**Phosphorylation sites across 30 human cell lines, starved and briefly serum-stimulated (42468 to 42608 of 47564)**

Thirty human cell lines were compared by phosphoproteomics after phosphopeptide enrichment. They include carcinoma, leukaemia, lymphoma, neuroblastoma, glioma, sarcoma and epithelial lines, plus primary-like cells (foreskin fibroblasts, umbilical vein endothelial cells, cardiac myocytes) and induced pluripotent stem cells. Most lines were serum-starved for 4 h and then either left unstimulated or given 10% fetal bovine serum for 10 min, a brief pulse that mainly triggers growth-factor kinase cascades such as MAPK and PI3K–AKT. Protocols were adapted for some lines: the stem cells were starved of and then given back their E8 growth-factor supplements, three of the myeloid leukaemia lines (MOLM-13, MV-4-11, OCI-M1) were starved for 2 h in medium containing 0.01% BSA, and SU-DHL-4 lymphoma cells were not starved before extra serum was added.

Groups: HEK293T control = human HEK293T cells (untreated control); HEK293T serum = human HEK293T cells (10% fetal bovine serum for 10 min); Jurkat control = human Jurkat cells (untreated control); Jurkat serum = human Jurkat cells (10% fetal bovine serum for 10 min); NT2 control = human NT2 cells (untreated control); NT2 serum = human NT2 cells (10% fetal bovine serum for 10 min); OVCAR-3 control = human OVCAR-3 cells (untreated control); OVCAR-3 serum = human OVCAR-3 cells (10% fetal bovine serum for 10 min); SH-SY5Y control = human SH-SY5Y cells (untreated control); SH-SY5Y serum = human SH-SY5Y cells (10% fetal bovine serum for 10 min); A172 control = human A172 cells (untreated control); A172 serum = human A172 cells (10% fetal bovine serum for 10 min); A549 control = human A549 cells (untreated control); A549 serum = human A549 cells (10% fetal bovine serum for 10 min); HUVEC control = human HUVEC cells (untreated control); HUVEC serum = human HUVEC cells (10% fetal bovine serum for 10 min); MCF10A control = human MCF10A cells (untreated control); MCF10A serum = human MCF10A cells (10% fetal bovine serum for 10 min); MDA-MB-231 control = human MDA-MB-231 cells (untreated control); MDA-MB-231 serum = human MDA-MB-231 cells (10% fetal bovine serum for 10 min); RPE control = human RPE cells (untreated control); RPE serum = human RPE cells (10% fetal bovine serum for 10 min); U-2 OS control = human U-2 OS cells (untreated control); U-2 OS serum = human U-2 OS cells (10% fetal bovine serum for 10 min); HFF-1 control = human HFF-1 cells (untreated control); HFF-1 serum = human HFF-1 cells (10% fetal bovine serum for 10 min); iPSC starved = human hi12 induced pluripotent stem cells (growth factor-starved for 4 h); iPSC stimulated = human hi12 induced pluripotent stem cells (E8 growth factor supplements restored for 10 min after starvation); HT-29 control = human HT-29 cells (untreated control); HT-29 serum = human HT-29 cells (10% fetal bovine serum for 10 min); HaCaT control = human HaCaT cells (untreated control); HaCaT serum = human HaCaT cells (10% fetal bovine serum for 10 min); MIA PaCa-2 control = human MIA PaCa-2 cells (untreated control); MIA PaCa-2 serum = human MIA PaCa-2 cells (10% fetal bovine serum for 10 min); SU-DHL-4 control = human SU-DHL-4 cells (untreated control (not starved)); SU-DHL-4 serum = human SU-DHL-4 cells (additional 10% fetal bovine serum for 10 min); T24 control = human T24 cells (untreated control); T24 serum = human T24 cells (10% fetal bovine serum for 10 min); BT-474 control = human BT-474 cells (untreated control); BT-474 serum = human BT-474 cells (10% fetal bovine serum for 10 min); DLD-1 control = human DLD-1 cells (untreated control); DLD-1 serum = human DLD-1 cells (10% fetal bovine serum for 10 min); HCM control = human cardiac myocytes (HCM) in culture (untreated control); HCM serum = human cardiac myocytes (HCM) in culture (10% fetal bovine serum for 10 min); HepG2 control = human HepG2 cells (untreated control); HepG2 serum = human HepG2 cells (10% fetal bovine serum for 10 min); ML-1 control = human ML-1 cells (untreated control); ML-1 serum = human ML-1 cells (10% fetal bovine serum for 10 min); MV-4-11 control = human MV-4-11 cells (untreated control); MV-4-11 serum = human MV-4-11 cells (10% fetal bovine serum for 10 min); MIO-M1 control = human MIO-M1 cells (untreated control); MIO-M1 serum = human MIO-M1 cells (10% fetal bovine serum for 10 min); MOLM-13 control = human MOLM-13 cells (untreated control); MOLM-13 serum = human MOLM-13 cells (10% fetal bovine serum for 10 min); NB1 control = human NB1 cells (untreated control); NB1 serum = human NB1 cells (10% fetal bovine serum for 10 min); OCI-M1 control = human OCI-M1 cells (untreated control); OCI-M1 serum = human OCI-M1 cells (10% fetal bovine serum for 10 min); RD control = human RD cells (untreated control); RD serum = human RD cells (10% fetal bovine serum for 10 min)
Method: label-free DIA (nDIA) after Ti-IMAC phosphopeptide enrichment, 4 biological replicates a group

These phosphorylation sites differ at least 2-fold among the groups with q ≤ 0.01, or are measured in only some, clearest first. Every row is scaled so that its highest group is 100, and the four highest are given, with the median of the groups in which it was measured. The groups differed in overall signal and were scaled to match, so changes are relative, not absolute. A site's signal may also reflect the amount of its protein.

| Gene name | Site | Accession | Description | Levels |
| --- | --- | --- | --- | --- |
| PYGL | S841 | P06737 | Glycogen phosphorylase, liver form | MIA PaCa-2 control (100), MIA PaCa-2 serum (68), MDA-MB-231 serum (9), MDA-MB-231 control (8) |
| SRGAP3 | S922 | O43295 | SLIT-ROBO Rho GTPase-activating protein 3 | OVCAR-3 control (100), HaCaT control (88), OVCAR-3 serum (82), SH-SY5Y control (36), median of 8 (18) |
| TPRN | S222 | Q4KMQ1 | Taperin | DLD-1 serum (100), HaCaT serum (41), HaCaT control (31), BT-474 control (29), median of 8 (27) |
| WBP1L | Y90 | Q9NX94 | WW domain binding protein 1-like | HCM control (100), HCM serum (46), MV-4-11 control (16), NB1 control (16), median of 6 (16) |
| KCNB1 | S567 | Q14721 | Potassium voltage-gated channel subfamily B member 1 | MCF10A serum (100), U-2 OS serum (55), MCF10A control (9), U-2 OS control (8) |
| ANKRD26 | S1634 | Q9UPS8 | Ankyrin repeat domain-containing protein 26 | A549 serum (100), HUVEC serum (82), HUVEC control (34), HT-29 serum (18), median of 6 (18) |
| MAP1B | S2074 | P46821 | Microtubule-associated protein 1B | SH-SY5Y control (100), MIO-M1 control (74), MIO-M1 serum (21), SH-SY5Y serum (4) |
| MYO1G | Y624 | B0I1T2 | Unconventional myosin-Ig | MV-4-11 serum (100), MV-4-11 control (99), MOLM-13 serum (13), MOLM-13 control (13) |
| AKAP11 | S1337 | Q9UKA4 | A-kinase anchor protein 11 | OCI-M1 serum (100), OCI-M1 control (78), Jurkat serum (77), Jurkat control (58), median of 10 (37) |
| PLPPR2 | S299 | Q96GM1 | Phospholipid phosphatase-related protein type 2 | ML-1 control (100), MCF10A control (96), MCF10A serum (94), ML-1 serum (75), median of 6 (75) |
| SF1 | T134 | Q15637 | Splicing factor 1 | HFF-1 serum (100), MIO-M1 serum (76), RPE serum (44), HFF-1 control (22), median of 10 (17) |
| MAST2 | S909 | Q6P0Q8 | Microtubule-associated serine/threonine-protein kinase 2 | RPE serum (100), MIA PaCa-2 serum (94), MCF10A control (56), MCF10A serum (55), median of 8 (52) |
| PIEZO1 | S732 | Q92508 | Piezo-type mechanosensitive ion channel component 1 | HUVEC serum (100), HUVEC control (99), RPE control (51), MCF10A serum (27), median of 8 (26) |
| NET1 | S78 | Q7Z628 | Neuroepithelial cell-transforming gene 1 protein | HEK293T serum (100), OCI-M1 serum (42), HEK293T control (41), MOLM-13 serum (31), median of 6 (31) |
| BAZ1A | S960 | Q9NRL2 | Bromodomain adjacent to zinc finger domain protein 1A | MV-4-11 serum (100), RD control (58), MV-4-11 control (49), T24 serum (31), median of 6 (31) |
| CEP170B | S1057 | Q9Y4F5 | Centrosomal protein of 170 kDa protein B | BT-474 control (100), HFF-1 control (39), BT-474 serum (6), HFF-1 serum (5) |
| MICALL1 | T313 | Q8N3F8 | MICAL-like protein 1 | OVCAR-3 control (100), OVCAR-3 serum (53), HEK293T control (41), HEK293T serum (28), median of 6 (28) |
| NCAPG2 | T605 | Q86XI2 | Condensin-2 complex subunit G2 | SH-SY5Y control (100), T24 control (67), T24 serum (58), HaCaT serum (21), median of 8 (20) |
| NUSAP1 | S149 | Q9BXS6 | Nucleolar and spindle-associated protein 1 | T24 serum (100), T24 control (58), U-2 OS serum (47), RD control (34), median of 8 (11) |
| STRAP | T66 | Q9Y3F4 | Serine-threonine kinase receptor-associated protein | RD control (100), OCI-M1 control (87), OCI-M1 serum (63), MOLM-13 control (62), median of 12 (42) |
| RB1 | Y813 | P06400 | Retinoblastoma-associated protein | DLD-1 control (100), HEK293T control (29), A549 control (20), OVCAR-3 control (19), median of 22 (11) |
| DHX8 | S14 | Q14562 | ATP-dependent RNA helicase DHX8 | SH-SY5Y control (100), SH-SY5Y serum (91), NT2 serum (63), iPSC starved (59), median of 14 (38) |
| PIAS2 | T501 | O75928 | E3 SUMO-protein ligase PIAS2 | HT-29 control (100), HaCaT control (66), HaCaT serum (32), HFF-1 control (29), median of 8 (11) |
| PDGFRB | T618 | P09619 | Platelet-derived growth factor receptor beta | HFF-1 control (100), HFF-1 serum (7) |
| MAMLD1 | S465 | Q13495 | Mastermind-like domain-containing protein 1 | RPE control (100), HCM control (70), RPE serum (52), ML-1 control (30), median of 8 (20) |
| PPFIA1 | S946 | Q13136 | Liprin-alpha-1 | HT-29 control (100), MDA-MB-231 serum (52), MDA-MB-231 control (50), OVCAR-3 serum (25), median of 6 (25) |
| ABCE1 | T42 | P61221 | ATP-binding cassette sub-family E member 1 | OCI-M1 serum (100), Jurkat serum (95), HT-29 control (91), Jurkat control (87), median of 8 (60) |
| DLGAP1 | Y969 | O14490 | Disks large-associated protein 1 | NT2 control (100), NT2 serum (52), ML-1 serum (10), ML-1 control (9) |
| LNX1 | S441 | Q8TBB1 | E3 ubiquitin-protein ligase LNX | BT-474 control (100), DLD-1 control (98), BT-474 serum (78), DLD-1 serum (77), median of 10 (24) |
| CASZ1 | S970 | Q86V15 | Zinc finger protein castor homolog 1 | HaCaT control (100), BT-474 control (78), BT-474 serum (56), HT-29 control (53), median of 8 (49) |
| DST | S2764 | Q03001 | Dystonin | HFF-1 control (100), T24 control (42), T24 serum (40), HFF-1 serum (36), median of 6 (36) |
| NT5C1A | S45 | Q9BXI3 | Cytosolic 5'-nucleotidase 1A | SH-SY5Y control (100), HEK293T control (64), SH-SY5Y serum (57), HEK293T serum (17) |
| KAT6B | Y1045 | Q8WYB5 | Histone acetyltransferase KAT6B | RD serum (100), RD control (91), SU-DHL-4 control (14), SU-DHL-4 serum (7) |
| NES | S1472 | P48681 | Nestin | RD serum (100), RD control (89), iPSC stimulated (86), NB1 control (75), median of 8 (50) |
| HOXD3 | S266 | P31249 | Homeobox protein Hox-D3 | MDA-MB-231 serum (100), MDA-MB-231 control (38), SH-SY5Y control (24), T24 control (13), median of 6 (13) |
| EPAS1 | S672 | Q99814 | Endothelial PAS domain-containing protein 1 | HepG2 control (100), HepG2 serum (44), OCI-M1 control (14), OCI-M1 serum (8) |
| NAA15 | S856 | Q9BXJ9 | N-alpha-acetyltransferase 15, NatA auxiliary subunit | T24 serum (100), OCI-M1 serum (97), OCI-M1 control (28), SH-SY5Y serum (25), median of 6 (25) |
| ICA1L | S293 | Q8NDH6 | Islet cell autoantigen 1-like protein | Jurkat serum (100), A172 serum (72), Jurkat control (56), A172 control (49), median of 8 (25) |
| BICDL2 | S252 | A1A5D9 | BICD family-like cargo adapter 2 | HaCaT control (100), HaCaT serum (74), HT-29 control (17), HT-29 serum (9) |
| MTMR14 | S646 | Q8NCE2 | Phosphatidylinositol-3,5-bisphosphate 3-phosphatase MTMR14 | HEK293T control (100), MIA PaCa-2 control (42), MIA PaCa-2 serum (26), HEK293T serum (4) |
| MYO9B | T2145 | Q13459 | Unconventional myosin-IXb | ML-1 control (100), RPE serum (62), ML-1 serum (50), HT-29 serum (25), median of 6 (25) |
| FMR1 | S620 | Q06787 | Fragile X messenger ribonucleoprotein 1 | HEK293T serum (100), HEK293T control (96), OVCAR-3 serum (94), A172 serum (73), median of 22 (36) |
| DST | S7316 | Q03001 | Dystonin | BT-474 serum (100), BT-474 control (9) |
| NUFIP2 | S112 | Q7Z417 | FMR1-interacting protein NUFIP2 | A549 control (100), A549 serum (99), DLD-1 control (88), iPSC stimulated (85), median of 60 (47) |
| APBA1 | S242 | Q02410 | Amyloid-beta A4 precursor protein-binding family A member 1 | HUVEC serum (100), HUVEC control (30), MV-4-11 control (20), U-2 OS control (17), median of 6 (17) |
| EIF2AK2 | S275 | P19525 | Interferon-induced, double-stranded RNA-activated protein kinase | OCI-M1 control (100), OCI-M1 serum (88), SU-DHL-4 serum (17), SU-DHL-4 control (15) |
| TMEM131 | S1178 | Q92545 | Transmembrane protein 131 | Jurkat serum (100), Jurkat control (6) |
| PLEKHA7 | S95 | Q6IQ23 | Pleckstrin homology domain-containing family A member 7 | HaCaT serum (100), OVCAR-3 serum (37), HaCaT control (23), OVCAR-3 control (6) |
| ZNF148 | T353 | Q9UQR1 | Zinc finger protein 148 | T24 control (100), OVCAR-3 control (98), OVCAR-3 serum (95), T24 serum (6) |
| LGR5 | S848 | O75473 | Leucine-rich repeat-containing G-protein coupled receptor 5 | SH-SY5Y control (100), RD control (89), RD serum (72), HepG2 serum (59), median of 10 (50) |
| FAM133B | S148 | Q5BKY9 | Protein FAM133B | HEK293T control (100), HEK293T serum (33), OVCAR-3 serum (31), MIA PaCa-2 control (20), median of 6 (20) |
| GMIP | S480 | Q9P107 | GEM-interacting protein | OCI-M1 serum (100), MV-4-11 control (44), OCI-M1 control (41), MV-4-11 serum (20), median of 6 (20) |
| RELCH | T88 | Q9P260 | RAB11-binding protein RELCH | HaCaT control (100), HaCaT serum (73), DLD-1 control (53), DLD-1 serum (46), median of 12 (27) |
| ZNF318 | T2085 | Q5VUA4 | Zinc finger protein 318 | HUVEC serum (100), HaCaT control (77), HaCaT serum (53), RPE serum (51), median of 8 (45) |
| DCX | S304 | O43602 | Neuronal migration protein doublecortin | SH-SY5Y control (100), SH-SY5Y serum (9) |
| EXOC2 | S888 | Q96KP1 | Exocyst complex component 2 | BT-474 serum (100), BT-474 control (71), HCM serum (64), U-2 OS serum (55), median of 12 (46) |
| PCNT | T2367 | O95613 | Pericentrin | NB1 serum (100), DLD-1 serum (39), NB1 control (37), DLD-1 control (9) |
| CDK5 | T14 | Q00535 | Cyclin-dependent kinase 5 | MIO-M1 serum (100), MIO-M1 control (43), BT-474 serum (14), BT-474 control (12) |
| SASH3 | S131 | O75995 | SAM and SH3 domain-containing protein 3 | Jurkat serum (100), Jurkat control (48), MOLM-13 control (15), MOLM-13 serum (12) |
| ANK1 | S594 | P16157 | Ankyrin-1 | OCI-M1 control (100), OCI-M1 serum (5) |
| CEP68 | S577 | Q76N32 | Centrosomal protein of 68 kDa | iPSC starved (100), iPSC stimulated (84), HEK293T control (67), HEK293T serum (53), median of 10 (25) |
| CFL1 | Y140 | P23528 | Cofilin-1 | SU-DHL-4 serum (100), SU-DHL-4 control (99), OVCAR-3 serum (92), MV-4-11 control (81), median of 10 (53) |
| FSCN1 | Y69 | Q16658 | Fascin | SH-SY5Y serum (100), SH-SY5Y control (6) |
| ADAM17 | Y702 | P78536 | Disintegrin and metalloproteinase domain-containing protein 17 | HCM control (100), HCM serum (97), SU-DHL-4 control (23), SU-DHL-4 serum (15) |
| MYO18B | S181 | Q8IUG5 | Unconventional myosin-XVIIIb | U-2 OS serum (100), U-2 OS control (90), OCI-M1 control (67), OCI-M1 serum (6) |
| GOLGA5 | T597 | Q8TBA6 | Golgin subfamily A member 5 | MIO-M1 serum (100), MIO-M1 control (5) |
| PPP1R7 | S44 | Q15435 | Protein phosphatase 1 regulatory subunit 7 | Jurkat serum (100), MV-4-11 serum (94), Jurkat control (74), MV-4-11 control (67), median of 8 (43) |
| SLC45A2 | S15 | Q9UMX9 | Membrane-associated transporter protein | RD control (100), RD serum (69), HCM control (15), HCM serum (11) |
| FOXP2 | S591 | O15409 | Forkhead box protein P2 | MV-4-11 serum (100), MV-4-11 control (95), HEK293T control (31), HEK293T serum (30) |
| MTCL2 | S381 | O94964 | Microtubule cross-linking factor 2 | T24 serum (100), OVCAR-3 serum (77), OVCAR-3 control (48), T24 control (8) |
| CTNNAL1 | S4 | Q9UBT7 | Alpha-catulin | iPSC stimulated (100), T24 serum (95), NT2 serum (49), RPE serum (45), median of 8 (41) |
| INPP5E | S255 | Q9NRR6 | Phosphatidylinositol polyphosphate 5-phosphatase type IV | NB1 serum (100), HEK293T serum (73), HEK293T control (69), NB1 control (55), median of 8 (50) |
| DBF4 | S539 | Q9UBU7 | Protein DBF4 homolog A | iPSC stimulated (100), Jurkat serum (99), OCI-M1 control (52), OCI-M1 serum (46), median of 6 (46) |
| SALL1 | S1096 | Q9NSC2 | Sal-like protein 1 | NT2 control (100), NT2 serum (66), iPSC starved (47), iPSC stimulated (11), median of 6 (11) |
| FAM83B | S920 | Q5T0W9 | Protein FAM83B | DLD-1 serum (100), OVCAR-3 serum (79), MCF10A control (78), HaCaT control (71), median of 14 (49) |
| USP9X | S1631 | Q93008 | Ubiquitin carboxyl-terminal hydrolase 9X | iPSC stimulated (100), iPSC starved (60), T24 serum (50), A172 serum (33), median of 12 (17) |
| MYOF | T1393 | Q9NZM1 | Myoferlin | HCM serum (100), RD serum (96), RD control (94), HCM control (72), median of 6 (72) |
| RAB44 | Y227 | Q7Z6P3 | Ras-related protein Rab-44 | MOLM-13 control (100), MOLM-13 serum (83), MV-4-11 serum (20), MV-4-11 control (16) |
| CIAPIN1 | S43 | Q6FI81 | Anamorsin | MCF10A serum (100), MCF10A control (53), SU-DHL-4 serum (46), MOLM-13 serum (37), median of 8 (30) |
| CELSR2 | S2675 | Q9HCU4 | Cadherin EGF LAG seven-pass G-type receptor 2 | HaCaT control (100), MCF10A serum (58), MCF10A control (45), HaCaT serum (15) |
| NLRP1 | S990 | Q9C000 | NACHT, LRR and PYD domains-containing protein 1 | MDA-MB-231 serum (100), MDA-MB-231 control (5) |
| ITGB4 | T1505 | P16144 | Integrin beta-4 | HaCaT control (100), HaCaT serum (70), MCF10A control (28), MCF10A serum (13) |
| DNMT3B | S98 | Q9UBC3 | DNA (cytosine-5)-methyltransferase 3B | NT2 control (100), NT2 serum (6) |
| MDM4 | S127 | O15151 | Protein Mdm4 | NT2 serum (100), NB1 serum (95), MV-4-11 serum (94), MV-4-11 control (91), median of 8 (60) |
| PCED1B | S291 | Q96HM7 | PC-esterase domain-containing protein 1B | A549 control (100), A549 serum (90), SU-DHL-4 control (23), SU-DHL-4 serum (12) |
| SHROOM2 | Y237 | Q13796 | Protein Shroom2 | MCF10A control (100), A172 control (88), A172 serum (76), MCF10A serum (10) |
| OTUD6B | S249 | Q8N6M0 | Deubiquitinase OTUD6B | MOLM-13 control (100), MOLM-13 serum (98), OCI-M1 control (24), SU-DHL-4 control (18), median of 6 (18) |
| UQCRC2 | T369 | P22695 | Cytochrome b-c1 complex subunit 2, mitochondrial | ML-1 control (100), ML-1 serum (66), Jurkat control (41), NB1 control (36), median of 10 (31) |
| PAPOLG | T602 | Q9BWT3 | Poly(A) polymerase gamma | HT-29 control (100), HT-29 serum (80), A549 serum (16), A549 control (14), median of 6 (14) |
| PSMD5 | S105 | Q16401 | 26S proteasome non-ATPase regulatory subunit 5 | T24 control (100), T24 serum (66), A172 serum (28), A172 control (23) |
| SGSM3 | S406 | Q96HU1 | Small G protein signaling modulator 3 | MCF10A control (100), MCF10A serum (93), OVCAR-3 control (28), OVCAR-3 serum (25) |
| BBC3 | S208 | Q96PG8 | Bcl-2-binding component 3, isoforms 3/4 | HFF-1 serum (100), HT-29 serum (87), HepG2 serum (39), DLD-1 serum (37), median of 14 (27) |
| AKAP8 | T655 | O43823 | A-kinase anchor protein 8 | iPSC stimulated (100), A549 serum (97), MIA PaCa-2 control (75), BT-474 serum (64), median of 20 (31) |
| WNK1 | S2002 | Q9H4A3 | Serine/threonine-protein kinase WNK1 | A549 serum (100), A549 control (82), U-2 OS serum (57), U-2 OS control (35), median of 6 (35) |
| GRB2 | S18 | P62993 | Growth factor receptor-bound protein 2 | OVCAR-3 serum (100), OVCAR-3 control (78), SU-DHL-4 control (14), SU-DHL-4 serum (13) |
| BTK | S604 | Q06187 | Tyrosine-protein kinase BTK | SU-DHL-4 control (100), SU-DHL-4 serum (66), OCI-M1 serum (56), OCI-M1 control (30), median of 6 (30) |
| DST | S7425 | Q03001 | Dystonin | MDA-MB-231 control (100), NB1 control (21), NB1 serum (7), MDA-MB-231 serum (4) |
| SIPA1L1 | S384 | O43166 | Signal-induced proliferation-associated 1-like protein 1 | HFF-1 control (100), OVCAR-3 control (81), OVCAR-3 serum (10), HFF-1 serum (6) |
| DOT1L | Y771 | Q8TEK3 | Histone-lysine N-methyltransferase, H3 lysine-79 specific | RPE control (100), MCF10A serum (100), RPE serum (81), HUVEC control (58), median of 8 (54) |
| PLEKHA6 | S247 | Q9Y2H5 | Pleckstrin homology domain-containing family A member 6 | A549 control (100), SH-SY5Y serum (71), A549 serum (8), SH-SY5Y control (5) |
| MAGED1 | S166 | Q9Y5V3 | Melanoma-associated antigen D1 | HCM control (100), BT-474 control (61), MIO-M1 serum (51), HFF-1 serum (45), median of 14 (22) |
| IRAG1 | S312 | Q9Y6F6 | Inositol 1,4,5-triphosphate receptor associated 1 | HFF-1 serum (100), HFF-1 control (12) |
| DENND1C | S619 | Q8IV53 | DENN domain-containing protein 1C | MOLM-13 serum (100), MOLM-13 control (82), MV-4-11 serum (20), MV-4-11 control (16), median of 6 (16) |
| HSPA4 | S552 | P34932 | Heat shock 70 kDa protein 4 | MIA PaCa-2 control (100), SU-DHL-4 serum (50), MIA PaCa-2 serum (44), HEK293T control (42), median of 8 (38) |
| PLEKHO2 | S349 | Q8TD55 | Pleckstrin homology domain-containing family O member 2 | HFF-1 control (100), HFF-1 serum (94), iPSC starved (74), iPSC stimulated (64), median of 10 (57) |
| C1QBP | S106 | Q07021 | Complement component 1 Q subcomponent-binding protein, mitochondrial | MCF10A serum (100), MCF10A control (79), SU-DHL-4 serum (23), SU-DHL-4 control (12) |
| MIS18BP1 | S9 | Q6P0N0 | Mis18-binding protein 1 | MDA-MB-231 serum (100), MDA-MB-231 control (83), T24 control (61), NT2 control (52), median of 10 (45) |
| SNRNP200 | S1782 | O75643 | U5 small nuclear ribonucleoprotein 200 kDa helicase | NT2 serum (100), NT2 control (31), MDA-MB-231 control (11), MDA-MB-231 serum (9) |
| SLCO2B1 | S34 | O94956 | Solute carrier organic anion transporter family member 2B1 | HepG2 control (100), HepG2 serum (98), HT-29 control (24), HT-29 serum (4) |
| MTUS1 | S623 | Q9ULD2 | Microtubule-associated tumor suppressor 1 | A549 control (100), A549 serum (70), OVCAR-3 control (56), OVCAR-3 serum (13) |
| DOCK7 | Y1421 | Q96N67 | Dedicator of cytokinesis protein 7 | OVCAR-3 control (100), OVCAR-3 serum (39), MCF10A serum (21), HEK293T control (15), median of 8 (8) |
| EEIG1 | Y376 | Q5T9C2 | Early estrogen-induced gene 1 protein | RPE control (100), HUVEC serum (87), BT-474 serum (63), A172 control (51), median of 14 (27) |
| DTX3L | S535 | Q8TDB6 | E3 ubiquitin-protein ligase DTX3L | OVCAR-3 control (100), OVCAR-3 serum (8) |
| CLDN2 | Y198 | P57739 | Claudin-2 | A549 control (100), A549 serum (80), HT-29 control (25), HT-29 serum (21) |
| PIK3R5 | S478 | Q8WYR1 | Phosphoinositide 3-kinase regulatory subunit 5 | MV-4-11 serum (100), MV-4-11 control (51), MOLM-13 control (11), MOLM-13 serum (5) |
| BCLAF3 | S100 | A2AJT9 | BCLAF1 and THRAP3 family member 3 | HT-29 serum (100), HT-29 control (81), SH-SY5Y control (61), SU-DHL-4 serum (57), median of 14 (32) |
| SF3B3 | T7 | Q15393 | Splicing factor 3B subunit 3 | SU-DHL-4 serum (100), MOLM-13 serum (89), MOLM-13 control (82), SU-DHL-4 control (46), median of 8 (43) |
| PHACTR1 | S95 | Q9C0D0 | Phosphatase and actin regulator 1 | NT2 serum (100), NT2 control (6) |
| MFN2 | S442 | O95140 | Mitofusin-2 | OCI-M1 control (100), ML-1 serum (67), ML-1 control (63), MCF10A control (38), median of 10 (20) |
| MAST4 | T2591 | O15021 | Microtubule-associated serine/threonine-protein kinase 4 | MCF10A serum (100), HUVEC control (58), ML-1 serum (41), HUVEC serum (37), median of 6 (37) |
| SMAP2 | S127 | Q8WU79 | Stromal membrane-associated protein 2 | SU-DHL-4 control (100), SU-DHL-4 serum (97), MOLM-13 serum (43), MOLM-13 control (36), median of 8 (19) |
| CDH18 | S709 | Q13634 | Cadherin-18 | OVCAR-3 serum (100), OVCAR-3 control (95), MIO-M1 serum (71), RPE control (36), median of 6 (36) |
| SPRED2 | S167 | Q7Z698 | Sprouty-related, EVH1 domain-containing protein 2 | MDA-MB-231 control (100), HT-29 serum (44), MDA-MB-231 serum (43), ML-1 serum (42), median of 8 (38) |
| OFD1 | S973 | O75665 | Centriole and centriolar satellite protein OFD1 | SU-DHL-4 control (100), SU-DHL-4 serum (62), OVCAR-3 serum (15), OVCAR-3 control (7), median of 6 (7) |
| HNRNPM | Y681 | P52272 | Heterogeneous nuclear ribonucleoprotein M | SU-DHL-4 control (100), SU-DHL-4 serum (72), MV-4-11 serum (14), MV-4-11 control (10) |
| FOXO1 | S22 | Q12778 | Forkhead box protein O1 | SU-DHL-4 control (100), SU-DHL-4 serum (92), HepG2 control (59), T24 control (49), median of 10 (26) |
| KIF15 | S259 | Q9NS87 | Kinesin-like protein KIF15 | Jurkat serum (100), Jurkat control (45), OCI-M1 control (42), OCI-M1 serum (10) |
| TULP3 | S348 | O75386 | Tubby-related protein 3 | HFF-1 control (100), HFF-1 serum (94), T24 serum (11), T24 control (6) |
| LRP12 | S617 | Q9Y561 | Low-density lipoprotein receptor-related protein 12 | ML-1 serum (100), ML-1 control (68), MIO-M1 serum (52), MIO-M1 control (19) |
| RPL4 | T228 | P36578 | Large ribosomal subunit protein uL4 | HFF-1 serum (100), RD serum (97), RD control (91), ML-1 serum (43), median of 6 (43) |
| FNBP1 | S265 | Q96RU3 | Formin-binding protein 1 | Jurkat serum (100), Jurkat control (5) |
| FRS2 | T137 | Q8WU20 | Fibroblast growth factor receptor substrate 2 | A172 serum (100), SH-SY5Y serum (16), SH-SY5Y control (11), A172 control (4) |
| USP43 | Y971 | Q70EL4 | Ubiquitin carboxyl-terminal hydrolase 43 | OVCAR-3 control (100), OVCAR-3 serum (7) |
| BCAS1 | T150 | O75363 | Breast carcinoma-amplified sequence 1 | BT-474 control (100), BT-474 serum (9) |
| UTF1 | S215 | Q5T230 | Undifferentiated embryonic cell transcription factor 1 | iPSC stimulated (100), iPSC starved (85), NT2 serum (23), NT2 control (19) |
| CNTRL | Y1202 | Q7Z7A1 | Centriolin | Jurkat serum (100), SH-SY5Y control (30), SH-SY5Y serum (28), OVCAR-3 serum (19), median of 6 (19) |
| HLA-H | T361 | P01893 | Putative HLA class I histocompatibility antigen, alpha chain H | SU-DHL-4 serum (100), SU-DHL-4 control (77), ML-1 control (32), ML-1 serum (6) |
| MAP1A | S518 | P78559 | Microtubule-associated protein 1A | RD serum (100), RD control (80), ML-1 control (64), MIO-M1 control (28), median of 6 (28) |
| HSP90AA1 | T90 | P07900 | Heat shock protein HSP 90-alpha | HFF-1 control (100), HFF-1 serum (93), A549 serum (11), A549 control (8) |
| MED1 | Y1132 | Q15648 | Mediator of RNA polymerase II transcription subunit 1 | MV-4-11 control (100), MV-4-11 serum (6) |
| MAP1B | T1503 | P46821 | Microtubule-associated protein 1B | DLD-1 serum (100), NB1 control (50), DLD-1 control (21), MV-4-11 control (16), median of 8 (11) |